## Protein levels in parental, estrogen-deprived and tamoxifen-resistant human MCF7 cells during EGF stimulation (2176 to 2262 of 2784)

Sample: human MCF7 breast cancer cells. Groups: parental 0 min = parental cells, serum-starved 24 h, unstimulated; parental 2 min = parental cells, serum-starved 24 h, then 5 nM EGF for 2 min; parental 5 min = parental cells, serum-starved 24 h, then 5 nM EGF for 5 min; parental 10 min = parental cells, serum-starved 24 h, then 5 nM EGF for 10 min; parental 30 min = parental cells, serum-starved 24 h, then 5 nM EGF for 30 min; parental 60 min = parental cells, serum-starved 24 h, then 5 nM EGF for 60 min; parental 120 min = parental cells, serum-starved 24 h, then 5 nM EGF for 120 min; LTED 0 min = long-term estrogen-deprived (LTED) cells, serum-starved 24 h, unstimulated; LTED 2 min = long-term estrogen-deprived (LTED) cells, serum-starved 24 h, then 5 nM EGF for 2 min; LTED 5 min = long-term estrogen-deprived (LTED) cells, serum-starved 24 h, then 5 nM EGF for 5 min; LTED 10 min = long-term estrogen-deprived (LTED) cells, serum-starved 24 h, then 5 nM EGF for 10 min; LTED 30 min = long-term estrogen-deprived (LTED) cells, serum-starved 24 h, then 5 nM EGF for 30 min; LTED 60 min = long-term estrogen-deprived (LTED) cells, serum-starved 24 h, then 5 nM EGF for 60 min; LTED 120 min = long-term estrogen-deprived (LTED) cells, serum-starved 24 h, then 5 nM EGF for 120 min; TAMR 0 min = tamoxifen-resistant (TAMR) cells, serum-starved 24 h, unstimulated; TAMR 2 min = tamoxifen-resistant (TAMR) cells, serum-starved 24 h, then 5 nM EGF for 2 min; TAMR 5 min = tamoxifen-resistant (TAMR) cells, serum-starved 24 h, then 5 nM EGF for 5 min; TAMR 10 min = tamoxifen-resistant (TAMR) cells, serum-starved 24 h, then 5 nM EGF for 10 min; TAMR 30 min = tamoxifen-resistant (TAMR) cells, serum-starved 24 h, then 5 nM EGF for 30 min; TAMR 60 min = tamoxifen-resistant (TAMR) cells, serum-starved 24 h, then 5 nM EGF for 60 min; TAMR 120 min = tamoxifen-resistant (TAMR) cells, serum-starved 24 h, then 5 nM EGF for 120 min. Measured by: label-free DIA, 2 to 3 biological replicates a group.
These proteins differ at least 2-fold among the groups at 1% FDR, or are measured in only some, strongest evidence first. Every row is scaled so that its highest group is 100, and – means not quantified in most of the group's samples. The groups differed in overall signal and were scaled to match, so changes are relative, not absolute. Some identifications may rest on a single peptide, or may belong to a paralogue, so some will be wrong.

| symbol | name | parental 0 min | parental 2 min | parental 5 min | parental 10 min | parental 30 min | parental 60 min | parental 120 min | LTED 0 min | LTED 2 min | LTED 5 min | LTED 10 min | LTED 30 min | LTED 60 min | LTED 120 min | TAMR 0 min | TAMR 2 min | TAMR 5 min | TAMR 10 min | TAMR 30 min | TAMR 60 min | TAMR 120 min |
| --- | --- | --- | --- | --- | --- | --- | --- | --- | --- | --- | --- | --- | --- | --- | --- | --- | --- | --- | --- | --- | --- | --- |
| DHRS4 | Dehydrogenase/reductase SDR family member 4 | 87 | 84 | 85 | 88 | 80 | 83 | 89 | 80 | 93 | 98 | 93 | 84 | 87 | 100 | 56 | 58 | 62 | 55 | 50 | 44 | 58 |
| PRR3 | Proline-rich protein 3 | – | 40 | 25 | – | – | – | 25 | – | 67 | 76 | 84 | 66 | 32 | 98 | 91 | 83 | 100 | 94 | 85 | 55 | 73 |
| CYBA | Cytochrome b-245 light chain | 88 | 100 | 97 | 92 | 88 | 67 | 78 | – | – | – | – | – | – | 28 | 53 | 59 | 55 | 39 | 44 | 23 | 42 |
| B4GALT3 | Beta-1,4-galactosyltransferase 3 | 72 | 57 | 63 | 67 | 61 | 63 | 63 | 37 | 30 | 68 | 46 | 50 | 65 | 58 | 78 | 78 | 100 | 74 | 62 | 69 | 67 |
| RBM23 | Probable RNA-binding protein 23 | 63 | 65 | 76 | 70 | 59 | 67 | 66 | 88 | 84 | 100 | 83 | 92 | 75 | 83 | 53 | 49 | 55 | 56 | 60 | 48 | 38 |
| ZBED6 | Zinc finger BED domain-containing protein 6 | 46 | 53 | 55 | 52 | 51 | 44 | 45 | 43 | – | 16 | 14 | – | – | 41 | 41 | 100 | 59 | 40 | 46 | 45 | 33 |
| BAG2 | BAG family molecular chaperone regulator 2 | 71 | 73 | 72 | 80 | 70 | 71 | 74 | 97 | 96 | 94 | 99 | 97 | 100 | 94 | 39 | 56 | 65 | 47 | 45 | 43 | 41 |
| WDTC1 | WD and tetratricopeptide repeats protein 1 | 70 | 69 | 66 | 61 | 68 | 65 | 72 | 91 | 97 | 95 | 82 | 100 | 82 | 96 | 51 | 53 | 69 | 54 | 50 | 53 | 49 |
| PWWP2B | PWWP domain-containing protein 2B | 48 | 53 | 52 | 49 | 52 | 52 | 49 | 99 | 100 | 99 | 88 | 97 | 92 | 99 | 80 | 78 | 54 | 71 | 75 | 72 | 78 |
| NDRG4 | Protein NDRG4 | 36 | 34 | 28 | 32 | 40 | 37 | 36 | 100 | 96 | 88 | 99 | 82 | 82 | 89 | – | – | – | 33 | – | – | – |
| ZNF799/ZNF443 | Zinc finger protein 799 | 76 | 73 | 78 | 68 | 68 | 61 | 62 | 95 | – | 16 | 44 | 80 | 100 | – | – | – | 51 | 27 | 38 | – | – |
| MPV17 | Mitochondrial inner membrane protein Mpv17 | 72 | 69 | 66 | 81 | 70 | 65 | 73 | 95 | 98 | 91 | 85 | 100 | 84 | 100 | 65 | 50 | 56 | 53 | 49 | 45 | 38 |
| HMGN4 | High mobility group nucleosome-binding domain-containing protein 4 | 39 | 55 | 40 | 48 | 48 | 44 | 44 | 72 | 99 | 85 | 97 | 89 | 84 | 100 | 70 | 75 | 86 | 72 | 61 | 55 | 72 |
| SLC17A5 | Sialin | 54 | 65 | 64 | 65 | 76 | 60 | 71 | 48 | 64 | 49 | 36 | 43 | 53 | 41 | 87 | 94 | 94 | 92 | 84 | 87 | 100 |
| MAP3K5 | Mitogen-activated protein kinase kinase kinase 5 | 47 | 29 | 41 | 33 | 31 | 26 | 33 | 70 | 95 | 83 | 78 | 75 | 80 | 100 | – | – | – | – | 24 | – | – |
| AIRIM | AFG2-interacting ribosome maturation factor | 53 | 50 | 55 | 46 | 52 | 53 | 49 | 100 | 70 | 65 | 73 | 62 | 73 | 77 | 50 | 46 | 42 | 55 | 53 | 52 | 50 |
| PLEK2 | Pleckstrin-2 | 24 | 22 | 21 | 23 | 25 | – | 28 | 100 | 81 | 84 | 71 | 76 | 68 | 36 | – | – | – | – | – | – | – |
| DYNLL1 | Dynein light chain 1, cytoplasmic | 69 | 77 | 61 | 63 | 66 | 59 | 68 | 100 | 94 | 86 | 90 | 77 | 81 | 92 | 53 | 45 | 38 | 48 | 45 | 42 | 49 |
| XXYLT1 | Xyloside xylosyltransferase 1 | 66 | 77 | 75 | 64 | 72 | 72 | 76 | 51 | 49 | 55 | 52 | 55 | 51 | 51 | 81 | 100 | 93 | 94 | 90 | 87 | 92 |
| RSAD1 | Radical S-adenosyl methionine domain-containing protein 1, mitochondrial | 87 | 82 | 68 | 100 | 77 | 70 | 82 | 94 | 36 | – | 66 | – | 24 | 28 | 58 | – | 53 | 50 | – | 47 | 48 |
| PIAS1 | E3 SUMO-protein ligase PIAS1 | 48 | 61 | 59 | 62 | 55 | 54 | 62 | 62 | 72 | 71 | 69 | 69 | 68 | 70 | 90 | 83 | 86 | 99 | 85 | 100 | 93 |
| ALKBH6 | Probable RNA/DNA demethylase ALKBH6 | 94 | 100 | 90 | 77 | 93 | 84 | 91 | 77 | 70 | 73 | 86 | 68 | 67 | 86 | 65 | 59 | 49 | 40 | 63 | 50 | 56 |
| CLGN | Calmegin | 23 | 32 | – | 36 | 58 | 31 | 24 | 56 | 20 | 29 | 16 | 31 | 43 | 37 | – | 50 | 100 | 53 | – | – | 37 |
| GPSM2 | G-protein-signaling modulator 2 | 87 | 86 | 95 | 84 | 77 | 100 | 84 | 38 | 69 | 62 | 37 | 32 | 30 | – | – | – | – | – | – | – | – |
| ZNF335 | Zinc finger protein 335 | 58 | 49 | 42 | 53 | 46 | 39 | 51 | 57 | – | 20 | – | 43 | 46 | 63 | 94 | 91 | 72 | 79 | 75 | 100 | 78 |
| TSPYL2 | Testis-specific Y-encoded-like protein 2 | – | 18 | 25 | 28 | – | – | – | 83 | 54 | 96 | 100 | 93 | 90 | 96 | – | – | – | – | – | – | – |
| ASB9 | Ankyrin repeat and SOCS box protein 9 | 27 | – | 24 | – | – | – | – | 88 | 86 | 85 | 84 | 80 | 100 | 86 | – | – | – | – | – | – | – |
| SMPD1 | Sphingomyelin phosphodiesterase | 37 | 45 | 42 | 34 | 47 | 38 | 38 | 100 | 96 | 97 | 88 | 87 | 88 | 82 | 56 | 88 | 65 | 56 | 77 | 56 | 53 |
| TMEM129 | E3 ubiquitin-protein ligase TM129 | 45 | 43 | 33 | 37 | 34 | 41 | 39 | 62 | 79 | 74 | 83 | 100 | 91 | 65 | – | 57 | 54 | 46 | 48 | 46 | 48 |
| NOP56 | Nucleolar protein 56 | 66 | 59 | 58 | 64 | 56 | 51 | 44 | 84 | 80 | 75 | 74 | 78 | 68 | 59 | 99 | 100 | 98 | 82 | 75 | 71 | 65 |
| FIZ1 | Flt3-interacting zinc finger protein 1 | 69 | 85 | 37 | 69 | 74 | 39 | 56 | – | 23 | 26 | 41 | 27 | 87 | 77 | 72 | 80 | 100 | 24 | 73 | – | 31 |
| FBXW5 | F-box/WD repeat-containing protein 5 | 74 | 72 | 68 | 53 | 65 | 51 | 74 | 61 | 89 | 68 | 79 | 73 | 100 | 82 | – | 37 | 50 | – | – | – | 44 |
| APPBP2 | Amyloid protein-binding protein 2 | 89 | 82 | 85 | 85 | 84 | 88 | 100 | 74 | 82 | 77 | 67 | 77 | 84 | 68 | 40 | 42 | 47 | 45 | 51 | 52 | 54 |
| TIPIN | TIMELESS-interacting protein | 92 | 96 | 90 | 93 | 89 | 86 | 91 | 88 | 95 | 97 | 88 | 85 | 85 | 100 | 49 | 57 | 51 | 62 | 45 | 60 | 56 |
| MNX1 | Motor neuron and pancreas homeobox protein 1 | 55 | 80 | 78 | 87 | 71 | 71 | 64 | – | 34 | 42 | – | 18 | 43 | – | 74 | 55 | 74 | 86 | 92 | 100 | 68 |
| DDX10 | Probable ATP-dependent RNA helicase DDX10 | 94 | 100 | 95 | 92 | 83 | 79 | 59 | 62 | 63 | 65 | 57 | 56 | 49 | 43 | 100 | 100 | 80 | 83 | 78 | 73 | 75 |
| ATXN7 | Ataxin-7 | 70 | 72 | 73 | 74 | 78 | 66 | 86 | 75 | 78 | 92 | 81 | 92 | 78 | 100 | 61 | 59 | 59 | 55 | 47 | 45 | 60 |
| PRNP | Major prion protein | 56 | 74 | 64 | 54 | 67 | 56 | 75 | 81 | 41 | 43 | 45 | 45 | 41 | 43 | 85 | 100 | 86 | 92 | 69 | 94 | 73 |
| MUL1 | Mitochondrial ubiquitin ligase activator of NFKB 1 | 70 | 100 | 78 | 89 | 86 | 82 | 82 | 26 | 17 | 74 | 35 | 51 | 49 | 51 | 55 | 53 | 52 | 54 | 56 | – | 56 |
| IFT46 | Intraflagellar transport protein 46 homolog | 86 | 100 | 89 | 95 | 96 | 85 | 89 | 53 | 80 | 87 | 80 | 71 | 68 | 91 | 55 | 46 | 45 | 39 | 41 | 39 | 38 |
| SESTD1 | SEC14 domain and spectrin repeat-containing protein 1 | 48 | 59 | 61 | 47 | 53 | 70 | 57 | 33 | – | – | 19 | – | 27 | 23 | 19 | 100 | – | – | – | – | – |
| TP53I11 | Tumor protein p53-inducible protein 11 | 48 | 45 | 48 | 44 | 43 | 51 | 40 | 62 | 60 | 66 | 61 | 64 | 65 | 67 | 88 | 77 | 94 | 100 | 88 | 95 | 91 |
| TBPL1 | TATA box-binding protein-like 1 | 60 | 63 | 67 | 63 | 62 | 78 | 72 | 94 | 88 | 84 | 89 | 100 | 87 | 75 | 49 | 48 | 61 | 54 | 55 | 56 | 55 |
| PROSER1 | Proline and serine-rich protein 1 | 95 | 100 | 94 | 93 | 95 | 97 | 93 | 70 | 69 | 77 | 79 | 71 | 77 | 69 | 53 | 59 | 68 | 58 | 61 | 48 | 59 |
| SPPL2B | Signal peptide peptidase-like 2B | 64 | 58 | 62 | 54 | 51 | 78 | 74 | 92 | 78 | 89 | 85 | 100 | 93 | 95 | 39 | 50 | 53 | 58 | 56 | 55 | – |
| CDC42SE1 | CDC42 small effector protein 1 | 69 | 72 | 71 | 73 | 72 | 57 | 67 | 74 | 91 | 88 | 89 | 81 | 81 | 100 | 45 | 48 | 46 | 43 | 44 | 43 | 48 |
| ZC3HC1 | Zinc finger C3HC-type protein 1 | 97 | 100 | 89 | 93 | 97 | 85 | 95 | 73 | 73 | 69 | 71 | 67 | 77 | 68 | 60 | 63 | 52 | 48 | 61 | 52 | 53 |
| KDSR | 3-ketodihydrosphingosine reductase | 81 | 91 | 91 | 93 | 91 | 85 | 94 | 50 | 50 | 56 | 52 | 56 | 56 | 54 | 84 | 87 | 96 | 86 | 100 | 88 | 88 |
| SSNA1 | Microtubule nucleation factor SSNA1 | 57 | 52 | 55 | 54 | 51 | 57 | 54 | 90 | 96 | 100 | 73 | 71 | 89 | 76 | 49 | 39 | 47 | 44 | 46 | 61 | 36 |
| TCAF2 | TRPM8 channel-associated factor 2 | 57 | 48 | 42 | 31 | 31 | 19 | – | 94 | 89 | 100 | 90 | 83 | 87 | 83 | – | – | – | – | – | – | – |
| ENTPD5 | Nucleoside diphosphate phosphatase ENTPD5 | 18 | – | 26 | – | 22 | – | – | 100 | 28 | 86 | 33 | 52 | 55 | 61 | 23 | 27 | 29 | 32 | 25 | – | 27 |
| ETV6 | Transcription factor ETV6 | 100 | 94 | 95 | 94 | 66 | 68 | 73 | 39 | 62 | 55 | 62 | 69 | 81 | 60 | 31 | 40 | 76 | 35 | 50 | 26 | 37 |
| MAPK7 | Mitogen-activated protein kinase 7 | 66 | 65 | 64 | 68 | 72 | 71 | 79 | 70 | 81 | 96 | 93 | 100 | 90 | 88 | 54 | 48 | 40 | 49 | 49 | 51 | 55 |
| COBL | Protein cordon-bleu | 96 | 95 | 94 | 84 | 100 | 100 | 97 | 38 | 62 | 45 | 45 | 45 | 44 | 49 | 60 | 58 | 60 | 57 | 54 | 53 | 62 |
| GPN3 | GPN-loop GTPase 3 | 78 | 91 | 92 | 95 | 99 | 91 | 100 | 83 | 85 | 80 | 80 | 81 | 83 | 82 | 63 | 54 | 52 | 58 | 58 | 46 | 53 |
| ATAD3B | ATPase family AAA domain-containing protein 3B | 97 | 89 | 83 | 97 | 100 | 79 | 84 | 46 | 55 | 40 | 46 | 44 | 44 | 46 | 74 | 88 | 76 | 78 | 86 | 78 | 68 |
| PFKFB3 | 6-phosphofructo-2-kinase/fructose-2,6-bisphosphatase 3 | 41 | 46 | 31 | 46 | 46 | 44 | 55 | 41 | 100 | 95 | 44 | 42 | 51 | 53 | 69 | 66 | 74 | 62 | 66 | 73 | 80 |
| DKC1 | H/ACA ribonucleoprotein complex subunit DKC1 | 52 | 47 | 49 | 51 | 46 | 43 | 47 | 77 | 80 | 78 | 77 | 81 | 79 | 71 | 92 | 100 | 91 | 89 | 70 | 76 | 75 |
| C9orf40 | Uncharacterized protein C9orf40 | 88 | 76 | 89 | 100 | 76 | 80 | 72 | 50 | 35 | 45 | 44 | 34 | 43 | 55 | 71 | 61 | – | – | 53 | – | – |
| ENO1 | Alpha-enolase | 50 | 50 | 51 | 50 | 50 | 54 | 53 | 90 | 84 | 78 | 97 | 92 | 88 | 99 | 96 | 71 | 86 | 79 | 95 | 100 | 82 |
| ATP5F1E/ATP5F1EP2 | ATP synthase F(1) complex subunit epsilon, mitochondrial | 52 | 47 | 47 | 28 | 45 | 47 | 38 | 69 | 78 | 73 | 72 | 75 | 68 | 59 | 97 | 87 | 100 | 83 | 80 | 100 | 83 |
| SFXN2 | Sideroflexin-2 | 93 | 85 | 89 | 92 | 88 | 100 | 93 | 48 | 51 | 53 | 54 | 53 | 56 | 56 | 63 | 63 | 68 | 65 | 68 | 63 | 61 |
| ZNF584 | Zinc finger protein 584 | 88 | – | 90 | 62 | 100 | 80 | – | 34 | – | 21 | 36 | 26 | 24 | 37 | – | – | – | – | – | – | – |
| TET2 | Methylcytosine dioxygenase TET2 | 100 | 71 | 92 | 77 | 83 | 71 | 85 | – | – | 30 | 33 | – | 32 | 40 | – | 11 | 88 | – | – | – | – |
| ACAD11 | Acyl-CoA dehydrogenase family member 11 | 87 | 70 | 85 | 80 | 92 | 100 | 77 | 70 | 77 | 79 | 74 | 79 | 78 | 85 | – | 37 | 49 | 34 | – | – | – |
| COX18 | Cytochrome c oxidase assembly protein COX18, mitochondrial | 52 | 52 | 59 | 42 | 51 | 59 | 38 | 75 | 69 | 63 | 59 | 70 | 68 | 60 | 85 | 83 | 100 | 88 | 69 | 74 | 80 |
| ZBTB1 | Zinc finger and BTB domain-containing protein 1 | 85 | 84 | 84 | 83 | 91 | 88 | 100 | 89 | 68 | 84 | 84 | 86 | 87 | 90 | 52 | 47 | 47 | 54 | 46 | 72 | 51 |
| MTMR3 | Phosphatidylinositol-3,5-bisphosphate 3-phosphatase MTMR3 | 65 | 76 | 68 | 68 | 72 | 64 | 69 | 83 | 86 | 97 | 95 | 93 | 96 | 100 | 48 | 53 | 51 | 60 | 51 | 49 | 55 |
| DDX11 | ATP-dependent DNA helicase DDX11 | 55 | 51 | 66 | 71 | 59 | 66 | 44 | 33 | – | 41 | 24 | 57 | 52 | 57 | 86 | 46 | 100 | 40 | 37 | 53 | – |
| B4GALT4 | Beta-1,4-galactosyltransferase 4 | 50 | 33 | 50 | 42 | 43 | 49 | 47 | 100 | 70 | 61 | 58 | 61 | 68 | 67 | 71 | 81 | 72 | 66 | 69 | 65 | 68 |
| RGS19 | Regulator of G-protein signaling 19 | 31 | 29 | 32 | 37 | 35 | 39 | 36 | 100 | 56 | 52 | 43 | 61 | 45 | 42 | 73 | 63 | 57 | 69 | 56 | 63 | 41 |
| CHKA | Choline kinase alpha | 85 | 91 | 92 | 100 | 90 | 88 | 88 | 92 | 95 | 93 | 93 | 88 | 98 | 100 | 49 | 50 | 56 | 53 | 60 | 60 | 71 |
| CAMK2B | Calcium/calmodulin-dependent protein kinase type II subunit beta | 79 | 83 | 84 | 100 | 93 | 85 | 80 | 60 | 29 | 29 | 41 | 44 | 40 | 33 | 34 | 36 | – | 35 | 37 | 33 | 25 |
| MAST3 | Microtubule-associated serine/threonine-protein kinase 3 | 63 | 75 | 70 | 84 | 84 | 64 | 59 | – | 36 | 31 | – | 35 | 50 | 43 | 92 | 60 | 100 | 61 | 92 | 78 | 62 |
| KDM5C | Lysine-specific demethylase 5C | 100 | 92 | 89 | 100 | 98 | 95 | 87 | 73 | 77 | 71 | 79 | 76 | 77 | 82 | 53 | 49 | 67 | 55 | 60 | 60 | 59 |
| UXS1 | UDP-glucuronic acid decarboxylase 1 | 65 | 66 | 56 | 70 | 63 | 65 | 64 | 47 | 54 | 58 | 59 | 49 | 53 | 54 | 93 | 97 | 96 | 90 | 100 | 93 | 90 |
| MYORG | Myogenesis-regulating glycosidase | 92 | 97 | 89 | 100 | 100 | 95 | 99 | 50 | 56 | 51 | 50 | 46 | 54 | 51 | 59 | 54 | 58 | 44 | 54 | 53 | 48 |
| C1orf122 | Uncharacterized protein C1orf122 | 100 | 73 | 89 | 93 | 79 | 75 | 77 | 77 | 72 | 67 | 60 | 66 | 60 | 69 | 57 | 56 | 45 | 63 | 41 | 32 | 49 |
| PTPN3 | Tyrosine-protein phosphatase non-receptor type 3 | 95 | 92 | 100 | 63 | 74 | 81 | 72 | 38 | 63 | – | 56 | 25 | – | – | 59 | 81 | 45 | 78 | 77 | – | 86 |
| TNRC6C | Trinucleotide repeat-containing gene 6C protein | 93 | 95 | 97 | 100 | 89 | 85 | 94 | 80 | 65 | 59 | 55 | 64 | 58 | 68 | 46 | 39 | 44 | 45 | 38 | – | 42 |
| HIRIP3 | HIRA-interacting protein 3 | 53 | 46 | 56 | 62 | 56 | 58 | 58 | 91 | 100 | 90 | 89 | 78 | 85 | 99 | 54 | 49 | 58 | 55 | 51 | 48 | 53 |
| PLD3 | 5'-3' exonuclease PLD3 | 55 | 56 | 61 | 57 | 60 | 60 | 64 | 85 | 91 | 96 | 88 | 100 | 87 | 84 | 46 | 47 | 71 | 49 | 50 | 44 | 58 |
| WDR54 | WD repeat-containing protein 54 | 95 | 90 | 95 | 89 | 95 | 97 | 100 | 74 | 76 | 83 | 77 | 80 | 81 | 79 | 60 | 55 | 36 | 60 | 64 | 64 | 57 |
| EMC9 | ER membrane protein complex subunit 9 | 64 | 65 | 64 | 55 | 54 | 64 | 60 | 90 | 78 | 66 | 95 | 99 | 100 | 96 | – | 37 | 40 | 38 | 38 | 38 | – |
| LTBP1 | Latent-transforming growth factor beta-binding protein 1 | 90 | 95 | 92 | 80 | 91 | 64 | 80 | 38 | 24 | 53 | – | 26 | – | – | 62 | 67 | 86 | 98 | 83 | 90 | 100 |
| ETFRF1 | Electron transfer flavoprotein regulatory factor 1 | 47 | 52 | 45 | 55 | 55 | 47 | 49 | – | – | 20 | 42 | – | 52 | 53 | 82 | 73 | 82 | 75 | 80 | 64 | 100 |
| ATAD2B | ATPase family AAA domain-containing protein 2B | 55 | 60 | 67 | 60 | 75 | 96 | 100 | 45 | 40 | 34 | 49 | 47 | 54 | 69 | 40 | 49 | 61 | 55 | 61 | 50 | 70 |